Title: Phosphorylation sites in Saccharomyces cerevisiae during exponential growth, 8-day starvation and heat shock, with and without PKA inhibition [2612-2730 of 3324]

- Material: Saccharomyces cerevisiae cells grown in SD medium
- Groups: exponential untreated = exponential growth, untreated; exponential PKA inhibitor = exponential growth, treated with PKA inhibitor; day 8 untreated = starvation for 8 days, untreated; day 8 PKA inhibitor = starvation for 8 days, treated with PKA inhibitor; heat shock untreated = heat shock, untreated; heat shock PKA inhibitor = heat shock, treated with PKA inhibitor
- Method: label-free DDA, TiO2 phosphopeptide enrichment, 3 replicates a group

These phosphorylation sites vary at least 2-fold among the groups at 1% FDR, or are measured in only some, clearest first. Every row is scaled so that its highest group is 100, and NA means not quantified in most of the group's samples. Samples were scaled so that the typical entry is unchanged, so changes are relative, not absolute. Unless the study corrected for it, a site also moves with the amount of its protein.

- PRP28 T53 [P23394]	exponential untreated = NA, exponential PKA inhibitor = NA, day 8 untreated = 100, day 8 PKA inhibitor = 35, heat shock untreated = NA, heat shock PKA inhibitor = NA
- AVO2 T330 [Q04749]	exponential untreated = NA, exponential PKA inhibitor = 46, day 8 untreated = 95, day 8 PKA inhibitor = 100, heat shock untreated = 60, heat shock PKA inhibitor = 74
- OCA6 T189 [Q12454]	exponential untreated = 30, exponential PKA inhibitor = NA, day 8 untreated = 100, day 8 PKA inhibitor = 97, heat shock untreated = NA, heat shock PKA inhibitor = NA
- RPP2A S49 [P05319]	exponential untreated = 46, exponential PKA inhibitor = 52, day 8 untreated = 100, day 8 PKA inhibitor = 29, heat shock untreated = 62, heat shock PKA inhibitor = 39
- RGP1 S351 [P16664]	exponential untreated = 100, exponential PKA inhibitor = 16, day 8 untreated = 33, day 8 PKA inhibitor = NA, heat shock untreated = 20, heat shock PKA inhibitor = 23
- PEX30 S511 [Q06169]	exponential untreated = NA, exponential PKA inhibitor = NA, day 8 untreated = 100, day 8 PKA inhibitor = 32, heat shock untreated = NA, heat shock PKA inhibitor = NA
- SIC1 S198 [P38634]	exponential untreated = 26, exponential PKA inhibitor = 55, day 8 untreated = NA, day 8 PKA inhibitor = 68, heat shock untreated = 41, heat shock PKA inhibitor = 100
- SPT5 S57 [P27692]	exponential untreated = 27, exponential PKA inhibitor = 100, day 8 untreated = 85, day 8 PKA inhibitor = 73, heat shock untreated = 47, heat shock PKA inhibitor = 55
- UBP3 S338 [Q01477]	exponential untreated = NA, exponential PKA inhibitor = NA, day 8 untreated = 100, day 8 PKA inhibitor = NA, heat shock untreated = 24, heat shock PKA inhibitor = NA
- TAT1 S44 [P38085]	exponential untreated = 100, exponential PKA inhibitor = 80, day 8 untreated = NA, day 8 PKA inhibitor = NA, heat shock untreated = 38, heat shock PKA inhibitor = 28
- RGD3 S23 [P38870]	exponential untreated = 81, exponential PKA inhibitor = 100, day 8 untreated = NA, day 8 PKA inhibitor = NA, heat shock untreated = 28, heat shock PKA inhibitor = NA
- NOT3 S325 [P06102]	exponential untreated = NA, exponential PKA inhibitor = 61, day 8 untreated = 28, day 8 PKA inhibitor = NA, heat shock untreated = 37, heat shock PKA inhibitor = 100
- CPR1 S142 [P14832]	exponential untreated = NA, exponential PKA inhibitor = NA, day 8 untreated = 100, day 8 PKA inhibitor = 44, heat shock untreated = 24, heat shock PKA inhibitor = 28
- RPL27B S105 [P0C2H7]	exponential untreated = 100, exponential PKA inhibitor = 63, day 8 untreated = 33, day 8 PKA inhibitor = NA, heat shock untreated = 48, heat shock PKA inhibitor = 33
- BOI2 S523 [P39969]	exponential untreated = 100, exponential PKA inhibitor = 86, day 8 untreated = 40, day 8 PKA inhibitor = 77, heat shock untreated = 69, heat shock PKA inhibitor = 52
- LCP5 S288 [P40079]	exponential untreated = 100, exponential PKA inhibitor = 81, day 8 untreated = NA, day 8 PKA inhibitor = NA, heat shock untreated = 65, heat shock PKA inhibitor = 32
- TSC11 S84 [P40061]	exponential untreated = 87, exponential PKA inhibitor = 100, day 8 untreated = 37, day 8 PKA inhibitor = 98, heat shock untreated = 63, heat shock PKA inhibitor = 36
- RPH1 S430 [P39956]	exponential untreated = 34, exponential PKA inhibitor = 69, day 8 untreated = 44, day 8 PKA inhibitor = 100, heat shock untreated = 27, heat shock PKA inhibitor = 32
- RIM11 Y199 [P38615]	exponential untreated = 33, exponential PKA inhibitor = 46, day 8 untreated = 100, day 8 PKA inhibitor = 98, heat shock untreated = 62, heat shock PKA inhibitor = 91
- SLY41 S307 [P22215]	exponential untreated = 100, exponential PKA inhibitor = 52, day 8 untreated = NA, day 8 PKA inhibitor = NA, heat shock untreated = NA, heat shock PKA inhibitor = 29
- SWH1 S500 [P35845]	exponential untreated = 25, exponential PKA inhibitor = 51, day 8 untreated = NA, day 8 PKA inhibitor = 100, heat shock untreated = 28, heat shock PKA inhibitor = 14
- RGT1 S23 [P32862]	exponential untreated = 100, exponential PKA inhibitor = 94, day 8 untreated = NA, day 8 PKA inhibitor = NA, heat shock untreated = 57, heat shock PKA inhibitor = 35
- HRK1 S573 [Q08732]	exponential untreated = NA, exponential PKA inhibitor = NA, day 8 untreated = 100, day 8 PKA inhibitor = 51, heat shock untreated = NA, heat shock PKA inhibitor = NA
- SYH1 S644 [Q02875]	exponential untreated = 30, exponential PKA inhibitor = 43, day 8 untreated = NA, day 8 PKA inhibitor = NA, heat shock untreated = 84, heat shock PKA inhibitor = 100
- IGD1 S175 [P43598]	exponential untreated = NA, exponential PKA inhibitor = NA, day 8 untreated = 34, day 8 PKA inhibitor = 100, heat shock untreated = NA, heat shock PKA inhibitor = NA
- CRN1 S476 [Q06440]	exponential untreated = NA, exponential PKA inhibitor = NA, day 8 untreated = 100, day 8 PKA inhibitor = 31, heat shock untreated = NA, heat shock PKA inhibitor = NA
- SSA2 S551 [P10592]	exponential untreated = 27, exponential PKA inhibitor = NA, day 8 untreated = 100, day 8 PKA inhibitor = 32, heat shock untreated = 77, heat shock PKA inhibitor = 58
- YCF1 S251 [P39109]	exponential untreated = 37, exponential PKA inhibitor = 41, day 8 untreated = 91, day 8 PKA inhibitor = 34, heat shock untreated = 100, heat shock PKA inhibitor = 47
- PBS2 S17 [P08018]	exponential untreated = NA, exponential PKA inhibitor = NA, day 8 untreated = 100, day 8 PKA inhibitor = 48, heat shock untreated = NA, heat shock PKA inhibitor = NA
- RCN1 T182 [P36054]	exponential untreated = 31, exponential PKA inhibitor = 54, day 8 untreated = 100, day 8 PKA inhibitor = 92, heat shock untreated = NA, heat shock PKA inhibitor = NA
- HSP26 S115 [P15992]	exponential untreated = NA, exponential PKA inhibitor = NA, day 8 untreated = 46, day 8 PKA inhibitor = 100, heat shock untreated = NA, heat shock PKA inhibitor = NA
- CHS2 S82 and/or S86 [P14180]	exponential untreated = 95, exponential PKA inhibitor = 25, day 8 untreated = NA, day 8 PKA inhibitor = NA, heat shock untreated = 100, heat shock PKA inhibitor = 32
- TPO3 S132 [Q06451]	exponential untreated = 100, exponential PKA inhibitor = 92, day 8 untreated = NA, day 8 PKA inhibitor = NA, heat shock untreated = 51, heat shock PKA inhibitor = 23
- PUF3 S515 [Q07807]	exponential untreated = 47, exponential PKA inhibitor = 28, day 8 untreated = 83, day 8 PKA inhibitor = 53, heat shock untreated = 82, heat shock PKA inhibitor = 100
- RPN8 S314 [Q08723]	exponential untreated = 56, exponential PKA inhibitor = 57, day 8 untreated = 100, day 8 PKA inhibitor = 64, heat shock untreated = 46, heat shock PKA inhibitor = 39
- KCS1 S97 [Q12494]	exponential untreated = 28, exponential PKA inhibitor = 56, day 8 untreated = 43, day 8 PKA inhibitor = 40, heat shock untreated = 44, heat shock PKA inhibitor = 100
- ART5 S158 [P53244]	exponential untreated = 100, exponential PKA inhibitor = 41, day 8 untreated = 29, day 8 PKA inhibitor = NA, heat shock untreated = NA, heat shock PKA inhibitor = NA
- GIC2 S345 [Q06648]	exponential untreated = 94, exponential PKA inhibitor = 33, day 8 untreated = NA, day 8 PKA inhibitor = NA, heat shock untreated = 100, heat shock PKA inhibitor = 48
- GAC1 S10 [P28006]	exponential untreated = NA, exponential PKA inhibitor = 31, day 8 untreated = NA, day 8 PKA inhibitor = 100, heat shock untreated = NA, heat shock PKA inhibitor = 56
- FAS2 S555 [P19097]	exponential untreated = 100, exponential PKA inhibitor = 80, day 8 untreated = 60, day 8 PKA inhibitor = 33, heat shock untreated = 28, heat shock PKA inhibitor = 60
- KRE33 S156 [P53914]	exponential untreated = 92, exponential PKA inhibitor = 100, day 8 untreated = NA, day 8 PKA inhibitor = 38, heat shock untreated = 56, heat shock PKA inhibitor = 79
- HOM3 S332 [P10869]	exponential untreated = NA, exponential PKA inhibitor = NA, day 8 untreated = 100, day 8 PKA inhibitor = NA, heat shock untreated = 28, heat shock PKA inhibitor = 81
- FLC1 S707 [Q08967]	exponential untreated = 100, exponential PKA inhibitor = 18, day 8 untreated = NA, day 8 PKA inhibitor = NA, heat shock untreated = 25, heat shock PKA inhibitor = 40
- CDC13 S333 [P32797]	exponential untreated = 31, exponential PKA inhibitor = 32, day 8 untreated = 59, day 8 PKA inhibitor = 100, heat shock untreated = 36, heat shock PKA inhibitor = 31
- MPP10 S177 [P47083]	exponential untreated = 78, exponential PKA inhibitor = 60, day 8 untreated = 31, day 8 PKA inhibitor = 52, heat shock untreated = 100, heat shock PKA inhibitor = 67
- DNF1 S1545 [P32660]	exponential untreated = 100, exponential PKA inhibitor = 79, day 8 untreated = 28, day 8 PKA inhibitor = 54, heat shock untreated = 50, heat shock PKA inhibitor = 53
- MSB3 S33 [P48566]	exponential untreated = 28, exponential PKA inhibitor = 63, day 8 untreated = 47, day 8 PKA inhibitor = 37, heat shock untreated = 100, heat shock PKA inhibitor = 67
- PWP1 S63 [P21304]	exponential untreated = NA, exponential PKA inhibitor = NA, day 8 untreated = 100, day 8 PKA inhibitor = 39, heat shock untreated = 34, heat shock PKA inhibitor = 35
- ZRT2 S170 [Q12436]	exponential untreated = 29, exponential PKA inhibitor = 28, day 8 untreated = NA, day 8 PKA inhibitor = NA, heat shock untreated = 100, heat shock PKA inhibitor = 64
- SEC16 S2144 [P48415]	exponential untreated = 44, exponential PKA inhibitor = 100, day 8 untreated = NA, day 8 PKA inhibitor = NA, heat shock untreated = 53, heat shock PKA inhibitor = 55
- AUR1 S389 [P36107]	exponential untreated = 79, exponential PKA inhibitor = 100, day 8 untreated = NA, day 8 PKA inhibitor = NA, heat shock untreated = 43, heat shock PKA inhibitor = 25
- UBP3 S339 [Q01477]	exponential untreated = 84, exponential PKA inhibitor = 100, day 8 untreated = 70, day 8 PKA inhibitor = NA, heat shock untreated = 73, heat shock PKA inhibitor = 39
- PSK1 S192 [P31374]	exponential untreated = NA, exponential PKA inhibitor = NA, day 8 untreated = 100, day 8 PKA inhibitor = 37, heat shock untreated = NA, heat shock PKA inhibitor = NA
- TOS7 S224 [Q08157]	exponential untreated = 95, exponential PKA inhibitor = 75, day 8 untreated = NA, day 8 PKA inhibitor = NA, heat shock untreated = 100, heat shock PKA inhibitor = 34
- CHD1 S1272 [P32657]	exponential untreated = 59, exponential PKA inhibitor = 42, day 8 untreated = 48, day 8 PKA inhibitor = 100, heat shock untreated = 30, heat shock PKA inhibitor = 39
- NPR1 S141 [P22211]	exponential untreated = NA, exponential PKA inhibitor = NA, day 8 untreated = NA, day 8 PKA inhibitor = NA, heat shock untreated = 29, heat shock PKA inhibitor = 100
- OXP1 S930 [P28273]	exponential untreated = 78, exponential PKA inhibitor = 52, day 8 untreated = 69, day 8 PKA inhibitor = 32, heat shock untreated = 100, heat shock PKA inhibitor = 73
- DNF3 S651 [Q12674]	exponential untreated = NA, exponential PKA inhibitor = NA, day 8 untreated = 41, day 8 PKA inhibitor = 100, heat shock untreated = NA, heat shock PKA inhibitor = NA
- PWP2 S913 [P25635]	exponential untreated = 100, exponential PKA inhibitor = 85, day 8 untreated = 96, day 8 PKA inhibitor = NA, heat shock untreated = 83, heat shock PKA inhibitor = 29
- CAM1 S264 [P29547]	exponential untreated = NA, exponential PKA inhibitor = NA, day 8 untreated = NA, day 8 PKA inhibitor = 35, heat shock untreated = 100, heat shock PKA inhibitor = 90
- YPK9 S104 [Q12697]	exponential untreated = NA, exponential PKA inhibitor = NA, day 8 untreated = 100, day 8 PKA inhibitor = 30, heat shock untreated = NA, heat shock PKA inhibitor = NA
- TSC11 S87 [P40061]	exponential untreated = 87, exponential PKA inhibitor = 100, day 8 untreated = NA, day 8 PKA inhibitor = 98, heat shock untreated = 63, heat shock PKA inhibitor = 36
- YMR124W S356 [P39523]	exponential untreated = 28, exponential PKA inhibitor = 100, day 8 untreated = 66, day 8 PKA inhibitor = 37, heat shock untreated = 66, heat shock PKA inhibitor = 81
- ABP1 S481 [P15891]	exponential untreated = NA, exponential PKA inhibitor = 36, day 8 untreated = 100, day 8 PKA inhibitor = 73, heat shock untreated = NA, heat shock PKA inhibitor = NA
- SLA1 S449 [P32790]	exponential untreated = 34, exponential PKA inhibitor = 47, day 8 untreated = 31, day 8 PKA inhibitor = 100, heat shock untreated = 78, heat shock PKA inhibitor = 54
- INP52 S1142 [P50942]	exponential untreated = NA, exponential PKA inhibitor = NA, day 8 untreated = 100, day 8 PKA inhibitor = NA, heat shock untreated = 33, heat shock PKA inhibitor = NA
- RTS3 S47 [P53289]	exponential untreated = 30, exponential PKA inhibitor = 64, day 8 untreated = 29, day 8 PKA inhibitor = 100, heat shock untreated = 53, heat shock PKA inhibitor = 31
- SET3 S207 [P36124]	exponential untreated = 78, exponential PKA inhibitor = 76, day 8 untreated = 29, day 8 PKA inhibitor = 60, heat shock untreated = 76, heat shock PKA inhibitor = 100
- HAA1 S238 [Q12753]	exponential untreated = 36, exponential PKA inhibitor = 93, day 8 untreated = 42, day 8 PKA inhibitor = 56, heat shock untreated = 100, heat shock PKA inhibitor = 89
- SLA1 S454 [P32790]	exponential untreated = 67, exponential PKA inhibitor = 100, day 8 untreated = NA, day 8 PKA inhibitor = 25, heat shock untreated = 35, heat shock PKA inhibitor = 29
- RQT4 S457 [P36119]	exponential untreated = 57, exponential PKA inhibitor = 41, day 8 untreated = NA, day 8 PKA inhibitor = 28, heat shock untreated = 100, heat shock PKA inhibitor = 52
- AVT4 S97 [P50944]	exponential untreated = 32, exponential PKA inhibitor = 96, day 8 untreated = NA, day 8 PKA inhibitor = NA, heat shock untreated = 93, heat shock PKA inhibitor = 100
- FTH1 S453 [P38310]	exponential untreated = 28, exponential PKA inhibitor = 100, day 8 untreated = NA, day 8 PKA inhibitor = NA, heat shock untreated = NA, heat shock PKA inhibitor = NA
- ACT1 S199 [P60010]	exponential untreated = 100, exponential PKA inhibitor = 63, day 8 untreated = NA, day 8 PKA inhibitor = NA, heat shock untreated = NA, heat shock PKA inhibitor = 34
- RAS1 S199 [P01119]	exponential untreated = 89, exponential PKA inhibitor = NA, day 8 untreated = NA, day 8 PKA inhibitor = 100, heat shock untreated = 30, heat shock PKA inhibitor = 54
- YER079W S57 [P40052]	exponential untreated = 34, exponential PKA inhibitor = 75, day 8 untreated = 90, day 8 PKA inhibitor = 100, heat shock untreated = 52, heat shock PKA inhibitor = 59
- SFL1 S582 [P20134]	exponential untreated = 100, exponential PKA inhibitor = 76, day 8 untreated = NA, day 8 PKA inhibitor = NA, heat shock untreated = 30, heat shock PKA inhibitor = 36
- SHP1 S224 [P34223]	exponential untreated = NA, exponential PKA inhibitor = 86, day 8 untreated = 39, day 8 PKA inhibitor = 100, heat shock untreated = 48, heat shock PKA inhibitor = 32
- HSP30 T282 [P25619]	exponential untreated = NA, exponential PKA inhibitor = NA, day 8 untreated = 100, day 8 PKA inhibitor = 53, heat shock untreated = NA, heat shock PKA inhibitor = NA
- HOS4 S778 [P40480]	exponential untreated = NA, exponential PKA inhibitor = 86, day 8 untreated = 45, day 8 PKA inhibitor = 34, heat shock untreated = 100, heat shock PKA inhibitor = 83
- BAP2 S76 [P38084]	exponential untreated = 100, exponential PKA inhibitor = 42, day 8 untreated = NA, day 8 PKA inhibitor = 35, heat shock untreated = 60, heat shock PKA inhibitor = 21
- SRC1 S206 [Q03707]	exponential untreated = 33, exponential PKA inhibitor = 64, day 8 untreated = NA, day 8 PKA inhibitor = 48, heat shock untreated = 100, heat shock PKA inhibitor = NA
- RTS3 S50 [P53289]	exponential untreated = 30, exponential PKA inhibitor = 64, day 8 untreated = 29, day 8 PKA inhibitor = 100, heat shock untreated = NA, heat shock PKA inhibitor = 31
- PPZ2 S334 [P33329]	exponential untreated = NA, exponential PKA inhibitor = 65, day 8 untreated = 28, day 8 PKA inhibitor = NA, heat shock untreated = 100, heat shock PKA inhibitor = NA
- FAP1 S958 [P53971]	exponential untreated = NA, exponential PKA inhibitor = NA, day 8 untreated = 100, day 8 PKA inhibitor = NA, heat shock untreated = 30, heat shock PKA inhibitor = NA
- UIP4 S185 [Q08926]	exponential untreated = NA, exponential PKA inhibitor = NA, day 8 untreated = 31, day 8 PKA inhibitor = 100, heat shock untreated = NA, heat shock PKA inhibitor = NA
- TPM2 S45 [P40414]	exponential untreated = 49, exponential PKA inhibitor = 35, day 8 untreated = 100, day 8 PKA inhibitor = 40, heat shock untreated = 47, heat shock PKA inhibitor = 94
- FET4 S35 [P40988]	exponential untreated = 100, exponential PKA inhibitor = 48, day 8 untreated = NA, day 8 PKA inhibitor = NA, heat shock untreated = 31, heat shock PKA inhibitor = NA
- SSE1 S384 [P32589]	exponential untreated = 50, exponential PKA inhibitor = 30, day 8 untreated = 91, day 8 PKA inhibitor = 58, heat shock untreated = 100, heat shock PKA inhibitor = 84
- MKS1 S518 [P34072]	exponential untreated = 70, exponential PKA inhibitor = 25, day 8 untreated = NA, day 8 PKA inhibitor = 42, heat shock untreated = 44, heat shock PKA inhibitor = 100
- CIN5 S85 [P40917]	exponential untreated = 40, exponential PKA inhibitor = 77, day 8 untreated = NA, day 8 PKA inhibitor = NA, heat shock untreated = 75, heat shock PKA inhibitor = 100
- YMR181C T2 [Q03231]	exponential untreated = 38, exponential PKA inhibitor = 100, day 8 untreated = 80, day 8 PKA inhibitor = NA, heat shock untreated = NA, heat shock PKA inhibitor = 68
- ROD1 S720 [Q02805]	exponential untreated = 100, exponential PKA inhibitor = 62, day 8 untreated = 48, day 8 PKA inhibitor = 33, heat shock untreated = 56, heat shock PKA inhibitor = 34
- MSL5 S378 [Q12186]	exponential untreated = 33, exponential PKA inhibitor = 97, day 8 untreated = 43, day 8 PKA inhibitor = 90, heat shock untreated = 66, heat shock PKA inhibitor = 100
- HNM1 S42 [P19807]	exponential untreated = 78, exponential PKA inhibitor = 100, day 8 untreated = NA, day 8 PKA inhibitor = NA, heat shock untreated = 51, heat shock PKA inhibitor = 31
- FPK1 S339 [P53739]	exponential untreated = 96, exponential PKA inhibitor = 98, day 8 untreated = 33, day 8 PKA inhibitor = 100, heat shock untreated = 94, heat shock PKA inhibitor = 75
- TY1B-PL S406 [Q12414]	exponential untreated = NA, exponential PKA inhibitor = 40, day 8 untreated = 31, day 8 PKA inhibitor = NA, heat shock untreated = 100, heat shock PKA inhibitor = 82
- PIF1 S170 [P07271]	exponential untreated = 100, exponential PKA inhibitor = 58, day 8 untreated = NA, day 8 PKA inhibitor = NA, heat shock untreated = 65, heat shock PKA inhibitor = 29
- SPC42 T357 [P36094]	exponential untreated = 100, exponential PKA inhibitor = 60, day 8 untreated = 85, day 8 PKA inhibitor = 69, heat shock untreated = 47, heat shock PKA inhibitor = 30
- YJL055W S234 [P47044]	exponential untreated = NA, exponential PKA inhibitor = NA, day 8 untreated = 100, day 8 PKA inhibitor = 31, heat shock untreated = NA, heat shock PKA inhibitor = NA
- YFR016C S752 [P43597]	exponential untreated = 30, exponential PKA inhibitor = 55, day 8 untreated = 39, day 8 PKA inhibitor = 100, heat shock untreated = 67, heat shock PKA inhibitor = 57
- ARK1 S522 [P53974]	exponential untreated = NA, exponential PKA inhibitor = NA, day 8 untreated = 52, day 8 PKA inhibitor = 100, heat shock untreated = NA, heat shock PKA inhibitor = NA
- CBF5 S399 [P33322]	exponential untreated = 53, exponential PKA inhibitor = NA, day 8 untreated = 22, day 8 PKA inhibitor = NA, heat shock untreated = 100, heat shock PKA inhibitor = 31
- TSL1 S208 [P38427]	exponential untreated = NA, exponential PKA inhibitor = NA, day 8 untreated = 36, day 8 PKA inhibitor = 100, heat shock untreated = NA, heat shock PKA inhibitor = NA
- CST6 T92 [P40535]	exponential untreated = NA, exponential PKA inhibitor = 26, day 8 untreated = 62, day 8 PKA inhibitor = 74, heat shock untreated = 42, heat shock PKA inhibitor = 100
- SNU114 S85 [P36048]	exponential untreated = 64, exponential PKA inhibitor = 100, day 8 untreated = 49, day 8 PKA inhibitor = 83, heat shock untreated = 46, heat shock PKA inhibitor = 41
- SKG6 S245 and/or S248 [P32900]	exponential untreated = 100, exponential PKA inhibitor = 87, day 8 untreated = NA, day 8 PKA inhibitor = NA, heat shock untreated = 61, heat shock PKA inhibitor = 33
- SYF2 S61 [P53277]	exponential untreated = NA, exponential PKA inhibitor = NA, day 8 untreated = 31, day 8 PKA inhibitor = 100, heat shock untreated = 58, heat shock PKA inhibitor = 82
- RRP5 S37 [Q05022]	exponential untreated = 37, exponential PKA inhibitor = NA, day 8 untreated = NA, day 8 PKA inhibitor = NA, heat shock untreated = 100, heat shock PKA inhibitor = 34
- AIM21 T84 [P40563]	exponential untreated = 36, exponential PKA inhibitor = NA, day 8 untreated = 65, day 8 PKA inhibitor = 100, heat shock untreated = NA, heat shock PKA inhibitor = NA
- ENT4 S195 [Q07872]	exponential untreated = 100, exponential PKA inhibitor = 66, day 8 untreated = NA, day 8 PKA inhibitor = 32, heat shock untreated = 44, heat shock PKA inhibitor = NA
- DED1 T166 [P06634]	exponential untreated = NA, exponential PKA inhibitor = NA, day 8 untreated = 44, day 8 PKA inhibitor = NA, heat shock untreated = 56, heat shock PKA inhibitor = 100
- RDI1 T27 [Q12434]	exponential untreated = NA, exponential PKA inhibitor = NA, day 8 untreated = NA, day 8 PKA inhibitor = 100, heat shock untreated = 30, heat shock PKA inhibitor = 67
- PTK2 T727 [P47116]	exponential untreated = NA, exponential PKA inhibitor = 23, day 8 untreated = 100, day 8 PKA inhibitor = 38, heat shock untreated = NA, heat shock PKA inhibitor = 54
- YGR237C S127 [P50089]	exponential untreated = 39, exponential PKA inhibitor = 49, day 8 untreated = 100, day 8 PKA inhibitor = 95, heat shock untreated = 87, heat shock PKA inhibitor = 91
- BEM2 S1054 [P39960]	exponential untreated = 100, exponential PKA inhibitor = 34, day 8 untreated = NA, day 8 PKA inhibitor = NA, heat shock untreated = 28, heat shock PKA inhibitor = 25
- MSC3 S151 [Q05812]	exponential untreated = 32, exponential PKA inhibitor = 35, day 8 untreated = 100, day 8 PKA inhibitor = 70, heat shock untreated = 31, heat shock PKA inhibitor = 44
- KIN2 S888 [P13186]	exponential untreated = 100, exponential PKA inhibitor = 86, day 8 untreated = 33, day 8 PKA inhibitor = 64, heat shock untreated = 47, heat shock PKA inhibitor = 39
- YJL070C S178 [P40361]	exponential untreated = 31, exponential PKA inhibitor = NA, day 8 untreated = NA, day 8 PKA inhibitor = NA, heat shock untreated = 100, heat shock PKA inhibitor = NA